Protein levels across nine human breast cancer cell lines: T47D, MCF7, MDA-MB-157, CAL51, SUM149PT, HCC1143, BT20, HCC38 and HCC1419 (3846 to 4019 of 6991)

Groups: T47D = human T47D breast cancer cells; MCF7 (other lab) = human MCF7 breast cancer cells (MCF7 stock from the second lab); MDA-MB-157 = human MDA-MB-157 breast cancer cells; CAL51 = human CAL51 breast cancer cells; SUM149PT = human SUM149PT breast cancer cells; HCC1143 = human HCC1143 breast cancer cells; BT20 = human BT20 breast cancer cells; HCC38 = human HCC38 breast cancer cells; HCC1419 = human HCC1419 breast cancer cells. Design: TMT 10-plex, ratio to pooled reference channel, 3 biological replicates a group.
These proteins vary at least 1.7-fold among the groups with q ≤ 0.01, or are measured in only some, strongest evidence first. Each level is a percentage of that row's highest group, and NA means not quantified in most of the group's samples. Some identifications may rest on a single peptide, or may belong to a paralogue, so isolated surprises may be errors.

| Gene | Protein name | T47D | MCF7 (other lab) | MDA-MB-157 | CAL51 | SUM149PT | HCC1143 | BT20 | HCC38 | HCC1419 |
| --- | --- | --- | --- | --- | --- | --- | --- | --- | --- | --- |
| CAPN7 | Calpain-7 | 74 | 56 | 56 | 53 | 51 | 48 | 65 | 53 | 100 |
| GNPTG | N-acetylglucosamine-1-phosphotransferase subunit gamma | 100 | 54 | 54 | 42 | 48 | 45 | 47 | 73 | 70 |
| IGF2R | Cation-independent mannose-6-phosphate receptor | 82 | 60 | 72 | 56 | 57 | 48 | 67 | 62 | 100 |
| FAM98B | Protein FAM98B | 83 | 67 | 73 | 81 | 100 | 83 | 80 | 55 | 47 |
| MCFD2 | Multiple coagulation factor deficiency protein 2 | 44 | 46 | 63 | 71 | 72 | 63 | 58 | 100 | 44 |
| SLC39A9 | Zinc transporter ZIP9 | 100 | 64 | 42 | 37 | 33 | 48 | 32 | 40 | 83 |
| SMC4 | Structural maintenance of chromosomes protein 4 | 69 | 68 | 65 | 100 | 80 | 84 | 94 | 76 | 48 |
| TRPM7 | Transient receptor potential cation channel subfamily M member 7 | 47 | 98 | 40 | 45 | 49 | 59 | 100 | 42 | 50 |
| CDC42BPB | Serine/threonine-protein kinase MRCK beta | 48 | 81 | 100 | 68 | 58 | 70 | 55 | 58 | 60 |
| FAM120B | Constitutive coactivator of peroxisome proliferator-activated receptor gamma | 88 | 85 | 70 | 61 | 53 | 61 | 49 | 60 | 100 |
| HDAC10 | Polyamine deacetylase HDAC10 | 95 | 49 | 36 | 37 | 41 | 90 | 100 | 81 | 91 |
| ZNF480 | Zinc finger protein 480 | 54 | 100 | 28 | 78 | 48 | 53 | 58 | 53 | 42 |
| STON2 | Stonin-2 | 36 | 48 | 69 | 100 | 44 | 55 | 80 | 37 | 58 |
| PAWR | PRKC apoptosis WT1 regulator protein | 56 | 91 | 47 | 100 | 68 | 98 | 69 | 62 | 69 |
| TOP1MT | DNA topoisomerase I, mitochondrial | 46 | 77 | 40 | 71 | 52 | 100 | 89 | 62 | 47 |
| FNBP4 | Formin-binding protein 4 | 78 | 91 | 49 | 83 | 100 | 52 | 73 | 70 | 59 |
| CSGALNACT2 | Chondroitin sulfate N-acetylgalactosaminyltransferase 2 | 74 | 41 | 63 | 40 | 54 | 92 | 100 | 87 | 56 |
| TNS2 | Tensin-2 | 100 | 31 | 73 | 53 | 29 | 37 | 30 | 38 | 36 |
| SESN2 | Sestrin-2 | 65 | 61 | 60 | 76 | 49 | 45 | 47 | 35 | 100 |
| CPSF7 | Cleavage and polyadenylation specificity factor subunit 7 | 100 | 91 | 70 | 84 | 90 | 68 | 68 | 92 | 48 |
| ARHGEF5 | Rho guanine nucleotide exchange factor 5 | 67 | 71 | 45 | 54 | 51 | 77 | 100 | 56 | 78 |
| LRCH1 | Leucine-rich repeat and calponin homology domain-containing protein 1 | 40 | 78 | 41 | 64 | 63 | 65 | 100 | 69 | 47 |
| CEP78 | Centrosomal protein of 78 kDa | 58 | 55 | 61 | 86 | 58 | 49 | 100 | 56 | 43 |
| CASP8 | Caspase-8 | 51 | 51 | 81 | 66 | 64 | 56 | 100 | 81 | 47 |
| MAP3K3 | Mitogen-activated protein kinase kinase kinase 3 | 48 | 74 | 100 | 46 | 43 | 54 | 38 | 38 | 47 |
| MDH2 | malate dehydrogenase 2, NAD (mitochondrial) | 100 | 69 | 68 | 51 | 63 | 48 | 50 | 54 | 57 |
| ERAP1 | Endoplasmic reticulum aminopeptidase 1 | 66 | 54 | 57 | 58 | 100 | 47 | 55 | 48 | 50 |
| DPH7 | Diphthine methyltransferase | 35 | 66 | 47 | 57 | 44 | 45 | 100 | 45 | 41 |
| DTWD1 | tRNA-uridine aminocarboxypropyltransferase 1 | 44 | 100 | 39 | 64 | 74 | 38 | 44 | 40 | 37 |
| BRD3 | Bromodomain-containing protein 3 | 63 | 82 | 52 | 70 | 69 | 61 | 61 | 47 | 100 |
| SLC25A22 | Mitochondrial glutamate carrier 1 | 51 | 46 | 52 | 52 | 55 | 40 | 54 | 46 | 100 |
| NRBP2 | Nuclear receptor-binding protein 2 | 100 | 39 | 89 | 36 | 41 | 45 | 34 | 39 | 37 |
| NBR1 | Next to BRCA1 gene 1 protein | 52 | 47 | 50 | 45 | 100 | 39 | 51 | 65 | 54 |
| FBH1 | F-box DNA helicase 1 | 62 | 57 | 100 | 56 | 45 | 59 | 40 | 89 | 43 |
| DTX2 | Probable E3 ubiquitin-protein ligase DTX2 | 44 | 38 | 96 | 37 | 100 | 87 | 56 | 49 | 63 |
| APLP2 | Amyloid beta precursor like protein 2 | 94 | 47 | 46 | 100 | 67 | 67 | 69 | 52 | 62 |
| TRMU | Mitochondrial tRNA-specific 2-thiouridylase 1 | 63 | 45 | 56 | 100 | 75 | 96 | 60 | 78 | 86 |
| VRK2 | Serine/threonine-protein kinase VRK2 | 52 | 55 | 71 | 85 | 100 | 67 | 80 | 63 | 49 |
| NID1 | Nidogen-1 | 32 | 26 | 100 | 34 | 41 | 32 | 35 | 38 | 34 |
| TLE1 | Transducin-like enhancer protein 1 | 46 | 100 | 40 | 57 | 87 | 83 | 64 | 50 | 61 |
| IL17RC | Interleukin-17 receptor C | 72 | 48 | 78 | 32 | 33 | 63 | 46 | 45 | 100 |
| RIN2 | Ras and Rab interactor 2 | 41 | 40 | 75 | 31 | 100 | 41 | 44 | 59 | 67 |
| FDPS | Farnesyl pyrophosphate synthase | 73 | 68 | 46 | 69 | 77 | 100 | 60 | 68 | 67 |
| DNAJC21 | DnaJ homolog subfamily C member 21 | 68 | 60 | 100 | 81 | 58 | 57 | 85 | 49 | 92 |
| BAG4 | BAG family molecular chaperone regulator 4 | 42 | 57 | 62 | 82 | 57 | 62 | 59 | 100 | 58 |
| IRF2BPL | Probable E3 ubiquitin-protein ligase IRF2BPL | 64 | 100 | 62 | 97 | 44 | 85 | 68 | 67 | 59 |
| ADSS2 | Adenylosuccinate synthetase isozyme 2 | 59 | 47 | 76 | 73 | 67 | 68 | 82 | 100 | 61 |
| JTB | Protein JTB | 97 | 70 | 52 | 50 | 48 | 43 | 55 | 47 | 100 |
| SPIRE2 | Protein spire homolog 2 | 100 | 39 | 47 | 35 | 58 | 47 | 62 | 49 | 77 |
| TST | Thiosulfate sulfurtransferase | 57 | 100 | 49 | 48 | 53 | 74 | 64 | 47 | 61 |
| PNPLA4 | Patatin-like phospholipase domain-containing protein 4 | 72 | 41 | 100 | 77 | 93 | 52 | 86 | 57 | 69 |
| JAK2 | Tyrosine-protein kinase JAK2 | 40 | 84 | 100 | 52 | 57 | 53 | 79 | 64 | 47 |
| PIK3CB | Phosphatidylinositol 4,5-bisphosphate 3-kinase catalytic subunit beta isoform | 100 | 72 | 59 | 64 | 49 | 74 | 80 | 49 | 80 |
| CUL7 | Cullin-7 | 51 | 66 | 100 | 86 | 53 | 69 | 67 | 50 | 85 |
| ID1 | DNA-binding protein inhibitor ID-1 | 32 | 34 | 41 | 71 | 49 | 50 | 39 | 100 | 44 |
| ABCC1 | Multidrug resistance-associated protein 1 | 51 | 58 | 89 | 59 | 82 | 52 | 56 | 100 | 50 |
| NRSN2 | Neurensin-2 | 87 | 72 | 54 | 43 | 35 | 77 | 40 | 100 | 52 |
| LRIG3 | Leucine-rich repeats and immunoglobulin-like domains protein 3 | 100 | 40 | 64 | 56 | 47 | 74 | 38 | 53 | 39 |
| KNTC1 | Kinetochore-associated protein 1 | 85 | 68 | 48 | 80 | 72 | 83 | 73 | 100 | 56 |
| HOMER1 | Homer protein homolog 1 | 98 | 83 | 38 | 100 | 39 | 54 | 92 | 70 | 88 |
| NHEJ1 | Non-homologous end-joining factor 1 | 45 | 50 | 100 | 61 | 58 | 59 | 50 | 69 | 42 |
| PIBF1 | Progesterone-induced-blocking factor 1 | 85 | 47 | 47 | 100 | 63 | 53 | 63 | 49 | 64 |
| MACO1 | Macoilin | 49 | 62 | 78 | 48 | 66 | 48 | 50 | 53 | 100 |
| SYT7 | Synaptotagmin-7 | 100 | 87 | 41 | 33 | 39 | 46 | 41 | 70 | 67 |
| ODF2L | Protein BCAP | 37 | 29 | 48 | 42 | 56 | 46 | 50 | 100 | 30 |
| ATL3 | Atlastin-3 | 82 | 63 | 58 | 49 | 89 | 61 | 81 | 72 | 100 |
| CISD1 | CDGSH iron-sulfur domain-containing protein 1 | 100 | 60 | 59 | 40 | 64 | 55 | 43 | 83 | 63 |
| UBE2E2 | Ubiquitin-conjugating enzyme E2 E2 | 69 | 35 | 92 | 57 | 57 | 84 | 100 | 75 | 66 |
| STC1 | Stanniocalcin-1 | 32 | 69 | 31 | 100 | 42 | 37 | 34 | 39 | 26 |
| SGTA | Small glutamine-rich tetratricopeptide repeat-containing protein alpha | 62 | 46 | 66 | 70 | 60 | 58 | 63 | 68 | 100 |
| YIPF1 | Protein YIPF1 | 51 | 56 | 37 | 44 | 48 | 51 | 40 | 39 | 100 |
| PNP | Purine nucleoside phosphorylase | 59 | 86 | 47 | 68 | 73 | 100 | 98 | 69 | 73 |
| GMPR2 | GMP reductase 2 | 64 | 87 | 63 | 81 | 55 | 89 | 62 | 47 | 100 |
| COG5 | Conserved oligomeric Golgi complex subunit 5 | 70 | 81 | 55 | 56 | 57 | 52 | 48 | 67 | 100 |
| KIF11 | Kinesin-like protein KIF11 | 79 | 72 | 75 | 99 | 100 | 86 | 64 | 71 | 48 |
| POGLUT1 | Protein O-glucosyltransferase 1 | 100 | 74 | 100 | 76 | 48 | 70 | 58 | 71 | 58 |
| SECISBP2 | Selenocysteine insertion sequence-binding protein 2 | 54 | 65 | 49 | 57 | 54 | 36 | 40 | 41 | 100 |
| DCAF11 | DDB1- and CUL4-associated factor 11 | 52 | 100 | 54 | 58 | 44 | 65 | 87 | 51 | 73 |
| GNB5 | Guanine nucleotide-binding protein subunit beta-5 | 47 | 50 | 100 | 70 | 73 | 80 | 60 | 61 | 41 |
| ZDHHC8 | Palmitoyltransferase ZDHHC8 | 29 | 45 | 68 | 57 | 87 | 100 | 57 | 96 | 52 |
| IFI30 | Gamma-interferon-inducible lysosomal thiol reductase | 32 | 61 | 75 | 37 | 44 | 63 | 100 | 85 | 77 |
| C2orf76 | UPF0538 protein C2orf76 | 100 | 69 | 60 | 69 | 35 | 40 | 52 | 45 | 70 |
| INPP5A | Inositol polyphosphate-5-phosphatase A | 49 | 65 | 56 | 70 | 49 | 55 | 41 | 100 | 72 |
| MTFR1 | Mitochondrial fission regulator 1 | 100 | 80 | 69 | 42 | 60 | 64 | 52 | 72 | 74 |
| ANKRD12 | Ankyrin repeat domain-containing protein 12 | 50 | 53 | 79 | 49 | 64 | 100 | 55 | 65 | 61 |
| NSRP1 | Nuclear speckle splicing regulatory protein 1 | 100 | 48 | 72 | 83 | 62 | 55 | 63 | 80 | 49 |
| MCOLN3 | Mucolipin-3 | 49 | 41 | 82 | 33 | 80 | 53 | 39 | 100 | 70 |
| SACS | Sacsin | 46 | 46 | 100 | 99 | 83 | 67 | 92 | 67 | 51 |
| B4GALT5 | Beta-1,4-galactosyltransferase 5 | 27 | 48 | 100 | 85 | 75 | 53 | 73 | 52 | 89 |
| FBXL18 | F-box/LRR-repeat protein 18 | 100 | 61 | 73 | 53 | 55 | 57 | 88 | 46 | 60 |
| LACTB | Serine beta-lactamase-like protein LACTB, mitochondrial | 48 | 100 | 94 | 73 | 63 | 86 | 96 | 69 | 55 |
| DNPH1 | 5-hydroxymethyl-dUMP N-hydrolase | 100 | 78 | 75 | 48 | 56 | 44 | 43 | 39 | 50 |
| DNAJB6 | DnaJ homolog subfamily B member 6 | 46 | 71 | 44 | 56 | 59 | 100 | 94 | 62 | 53 |
| ILVBL | 2-hydroxyacyl-CoA lyase 2 | 60 | 51 | 70 | 46 | 50 | 100 | 46 | 53 | 72 |
| BMP2K | BMP-2-inducible protein kinase | 44 | 47 | 53 | 87 | 50 | 69 | 100 | 78 | 52 |
| NUDCD2 | NudC domain-containing protein 2 | 75 | 64 | 100 | 65 | 66 | 51 | 48 | 45 | 45 |
| KIF18A | Kinesin-like protein KIF18A | 53 | 40 | 51 | 59 | 100 | 60 | 77 | 43 | 49 |
| GTPBP1 | GTP-binding protein 1 | 66 | 47 | 82 | 78 | 72 | 100 | 64 | 52 | 60 |
| ARID1B | AT-rich interactive domain-containing protein 1B | 80 | 58 | 48 | 59 | 68 | 75 | 76 | 53 | 100 |
| DNAJB12 | DnaJ homolog subfamily B member 12 | 48 | 62 | 46 | 66 | 59 | 55 | 63 | 100 | 57 |
| SORBS3 | Vinexin | 61 | 46 | 84 | 91 | 100 | 88 | 80 | 81 | 59 |
| EPB41L4B | Band 4.1-like protein 4B | 56 | 85 | 46 | 44 | 62 | 100 | 56 | 43 | 97 |
| CDK4 | Cyclin-dependent kinase 4 | 59 | 68 | 73 | 100 | 44 | 57 | 42 | 53 | 52 |
| HNRNPA3 | Heterogeneous nuclear ribonucleoprotein A3 | 46 | 68 | 76 | 64 | 63 | 100 | 67 | 70 | 62 |
| GRK2 | Beta-adrenergic receptor kinase 1 | 70 | 81 | 59 | 50 | 60 | 52 | 47 | 62 | 100 |
| HLA-C | HLA class I histocompatibility antigen, C alpha chain | 46 | 33 | 100 | 28 | 68 | 54 | 36 | 65 | 35 |
| AGAP2 | Arf-GAP with GTPase, ANK repeat and PH domain-containing protein 2 | 53 | 49 | 30 | 40 | 31 | 47 | 100 | 31 | 39 |
| NEDD4 | E3 ubiquitin-protein ligase NEDD4 | 74 | 63 | 60 | 62 | 48 | 63 | 100 | 63 | 83 |
| HLTF | Helicase-like transcription factor | 84 | 61 | 54 | 67 | 51 | 57 | 53 | 100 | 50 |
| MTMR14 | Phosphatidylinositol-3,5-bisphosphate 3-phosphatase MTMR14 | 97 | 87 | 91 | 55 | 46 | 74 | 100 | 75 | 87 |
| LYPLAL1 | Lysophospholipase-like protein 1 | 100 | 57 | 91 | 34 | 71 | 61 | 62 | 79 | 80 |
| GLCE | D-glucuronyl C5-epimerase | 72 | 98 | 44 | 72 | 86 | 100 | 76 | 88 | 57 |
| UQCC6 | Ubiquinol-cytochrome c reductase complex assembly factor 6 | 100 | 97 | 70 | 59 | 62 | 43 | 54 | 42 | 63 |
| ERP44 | Endoplasmic reticulum resident protein 44 | 54 | 68 | 100 | 56 | 86 | 65 | 72 | 76 | 49 |
| RNF114 | E3 ubiquitin-protein ligase RNF114 | 65 | 75 | 61 | 48 | 67 | 53 | 100 | 52 | 67 |
| KIF23 | Kinesin-like protein KIF23 | 54 | 69 | 67 | 70 | 81 | 68 | 100 | 76 | 48 |
| PIGH | Phosphatidylinositol N-acetylglucosaminyltransferase subunit H | 75 | 67 | 51 | 47 | 46 | 45 | 43 | 51 | 100 |
| LONP1 | Lon protease homolog, mitochondrial | 59 | 55 | 84 | 61 | 66 | 52 | 50 | 53 | 100 |
| LPIN2 | Phosphatidate phosphatase LPIN2 | 37 | 77 | 91 | 81 | 85 | 67 | 86 | 75 | 100 |
| SYAP1 | Synapse-associated protein 1 | 96 | 80 | 100 | 86 | 68 | 50 | 66 | 56 | 98 |
| ARG2 | Arginase-2, mitochondrial | 100 | 34 | 44 | 40 | 49 | 50 | 52 | 75 | 39 |
| EMSY | BRCA2-interacting transcriptional repressor EMSY | 86 | 100 | 58 | 66 | 71 | 51 | 66 | 66 | 49 |
| GMDS | GDP-mannose 4,6 dehydratase | 64 | 82 | 50 | 61 | 59 | 63 | 49 | 74 | 100 |
| DNAL4 | Dynein axonemal light chain 4 | 77 | 70 | 48 | 46 | 41 | 100 | 50 | 66 | 95 |
| SYNE2 | Nesprin-2 | 78 | 91 | 50 | 82 | 52 | 100 | 67 | 61 | 57 |
| COQ2 | 4-hydroxybenzoate polyprenyltransferase, mitochondrial | 59 | 69 | 53 | 100 | 58 | 45 | 52 | 35 | 42 |
| SLC12A8 | Solute carrier family 12 member 8 | 100 | 30 | 42 | 54 | 30 | 59 | 82 | 96 | 74 |
| HAGH | Hydroxyacylglutathione hydrolase, mitochondrial | 54 | 76 | 60 | 47 | 58 | 50 | 52 | 52 | 100 |
| POM121C | POM121 transmembrane nucleoporin C | 100 | 49 | 62 | 61 | 70 | 48 | 61 | 53 | 28 |
| MEF2D | Myocyte-specific enhancer factor 2D | 39 | 37 | 50 | 54 | 100 | 61 | 60 | 57 | 86 |
| NUBPL | Iron-sulfur cluster transfer protein NUBPL | 100 | 56 | 63 | 48 | 45 | 61 | 59 | 58 | 89 |
| CUL9 | Cullin-9 | 74 | 67 | 88 | 49 | 48 | 100 | 69 | 54 | 90 |
| GNB1 | Guanine nucleotide-binding protein G(I)/G(S)/G(T) subunit beta-1 | 48 | 74 | 81 | 63 | 57 | 73 | 77 | 63 | 100 |
| CBR4 | 3-oxoacyl-[acyl-carrier-protein] reductase | 100 | 58 | 39 | 69 | 63 | 44 | 54 | 51 | 78 |
| ZKSCAN1 | Zinc finger protein with KRAB and SCAN domains 1 | 67 | 100 | 50 | 57 | 68 | 51 | 50 | 37 | 72 |
| BZW1 | eIF5-mimic protein 2 | 49 | 86 | 62 | 86 | 64 | 71 | 97 | 100 | 81 |
| OMA1 | Metalloendopeptidase OMA1, mitochondrial | 99 | 69 | 37 | 100 | 53 | 66 | 46 | 37 | 70 |
| HPF1 | Histone PARylation factor 1 | 61 | 50 | 62 | 100 | 69 | 54 | 54 | 81 | 51 |
| RAB9A | Ras-related protein Rab-9A | 74 | 56 | 86 | 58 | 100 | 45 | 62 | 55 | 74 |
| KNSTRN | Small kinetochore-associated protein | 78 | 51 | 60 | 83 | 100 | 67 | 80 | 79 | 46 |
| SIPA1L1 | Signal-induced proliferation-associated 1-like protein 1 | 49 | 100 | 75 | 57 | 69 | 62 | 92 | 68 | 57 |
| ANKH | Mineralization regulator ANKH | 31 | 31 | 70 | 42 | 47 | 99 | 79 | 100 | 38 |
| JRKL | Jerky protein homolog-like | 87 | 60 | 52 | 85 | 100 | 84 | 88 | 82 | 36 |
| DEK | Protein DEK | 74 | 81 | 48 | 81 | 100 | 69 | 75 | 80 | 56 |
| CARS1 | Cysteine--tRNA ligase, cytoplasmic | 82 | 50 | 97 | 62 | 66 | 91 | 92 | 59 | 100 |
| DNAJC7 | DnaJ homolog subfamily C member 7 | 100 | 69 | 78 | 96 | 95 | 60 | 73 | 85 | 50 |
| TCTN3 | Tectonic-3 | 72 | 63 | 47 | 100 | 36 | 54 | 27 | 68 | 21 |
| ARFGEF1 | Brefeldin A-inhibited guanine nucleotide-exchange protein 1 | 100 | 60 | 62 | 68 | 49 | 72 | 63 | 71 | 100 |
| HCCS | Holocytochrome c-type synthase | 68 | 56 | 100 | 66 | 90 | 49 | 60 | 46 | 57 |
| PSMG4 | Proteasome assembly chaperone 4 | 89 | 49 | 100 | 71 | 65 | 38 | 45 | 70 | 39 |
| SLAIN2 | SLAIN motif-containing protein 2 | 54 | 51 | 92 | 64 | 52 | 57 | 85 | 76 | 100 |
| ACBD5 | Acyl-CoA-binding domain-containing protein 5 | 57 | 85 | 48 | 51 | 63 | 81 | 97 | 100 | 97 |
| ACKR2 | Atypical chemokine receptor 2 | 29 | 22 | 22 | 31 | 27 | 31 | 100 | 22 | 30 |
| PAK1IP1 | p21-activated protein kinase-interacting protein 1 | 61 | 57 | 64 | 100 | 64 | 55 | 64 | 60 | 47 |
| AFG2B | ATPase family gene 2 protein homolog B | 63 | 49 | 49 | 71 | 100 | 59 | 63 | 77 | 62 |
| CNP | 2',3'-cyclic-nucleotide 3'-phosphodiesterase | 71 | 49 | 74 | 75 | 77 | 60 | 96 | 100 | 59 |
| COQ8B | Atypical kinase COQ8B, mitochondrial | 76 | 86 | 50 | 100 | 52 | 61 | 70 | 59 | 92 |
| GATAD2A | Transcriptional repressor p66-alpha | 47 | 100 | 64 | 67 | 76 | 66 | 72 | 55 | 57 |
| CYFIP2 | Cytoplasmic FMR1-interacting protein 2 | 89 | 61 | 37 | 100 | 55 | 63 | 33 | 42 | 92 |
| ESRRA | Steroid hormone receptor ERR1 | 55 | 68 | 46 | 49 | 100 | 37 | 53 | 44 | 38 |
| STK17A | Serine/threonine-protein kinase 17A | 37 | 36 | 93 | 60 | 59 | 100 | 83 | 84 | 45 |
| SLC38A10 | Solute carrier family 38 member 10 | 62 | 100 | 96 | 73 | 54 | 51 | 56 | 75 | 51 |
| PDF | Peptide deformylase, mitochondrial | 72 | 75 | 44 | 63 | 72 | 30 | 100 | 41 | 45 |
| LIPA | Lysosomal acid lipase/cholesteryl ester hydrolase | 100 | 63 | 97 | 42 | 62 | 81 | 87 | 69 | 41 |
| SLC25A35 | Solute carrier family 25 member 35 | 99 | 47 | 59 | 39 | 68 | 90 | 99 | 47 | 100 |
| UROD | Uroporphyrinogen decarboxylase | 71 | 51 | 100 | 67 | 56 | 57 | 58 | 85 | 45 |
| DHCR24 | Delta(24)-sterol reductase | 80 | 63 | 45 | 46 | 53 | 46 | 63 | 52 | 100 |
| KIAA0319L | Dyslexia-associated protein KIAA0319-like protein | 94 | 88 | 83 | 98 | 56 | 47 | 84 | 56 | 100 |
| SRC | Proto-oncogene tyrosine-protein kinase Src | 92 | 50 | 64 | 49 | 64 | 88 | 100 | 74 | 41 |
| RAD51AP1 | RAD51-associated protein 1 | 50 | 60 | 41 | 86 | 87 | 64 | 100 | 69 | 51 |
| RAB36 | Ras-related protein Rab-36 | 32 | 53 | 66 | 100 | 39 | 62 | 40 | 45 | 61 |
| DGKD | Diacylglycerol kinase delta | 40 | 44 | 62 | 59 | 71 | 53 | 80 | 46 | 100 |
| STX18 | Syntaxin-18 | 61 | 52 | 62 | 100 | 47 | 55 | 55 | 66 | 72 |
| TSEN54 | tRNA-splicing endonuclease subunit Sen54 | 76 | 100 | 62 | 88 | 47 | 58 | 61 | 72 | 59 |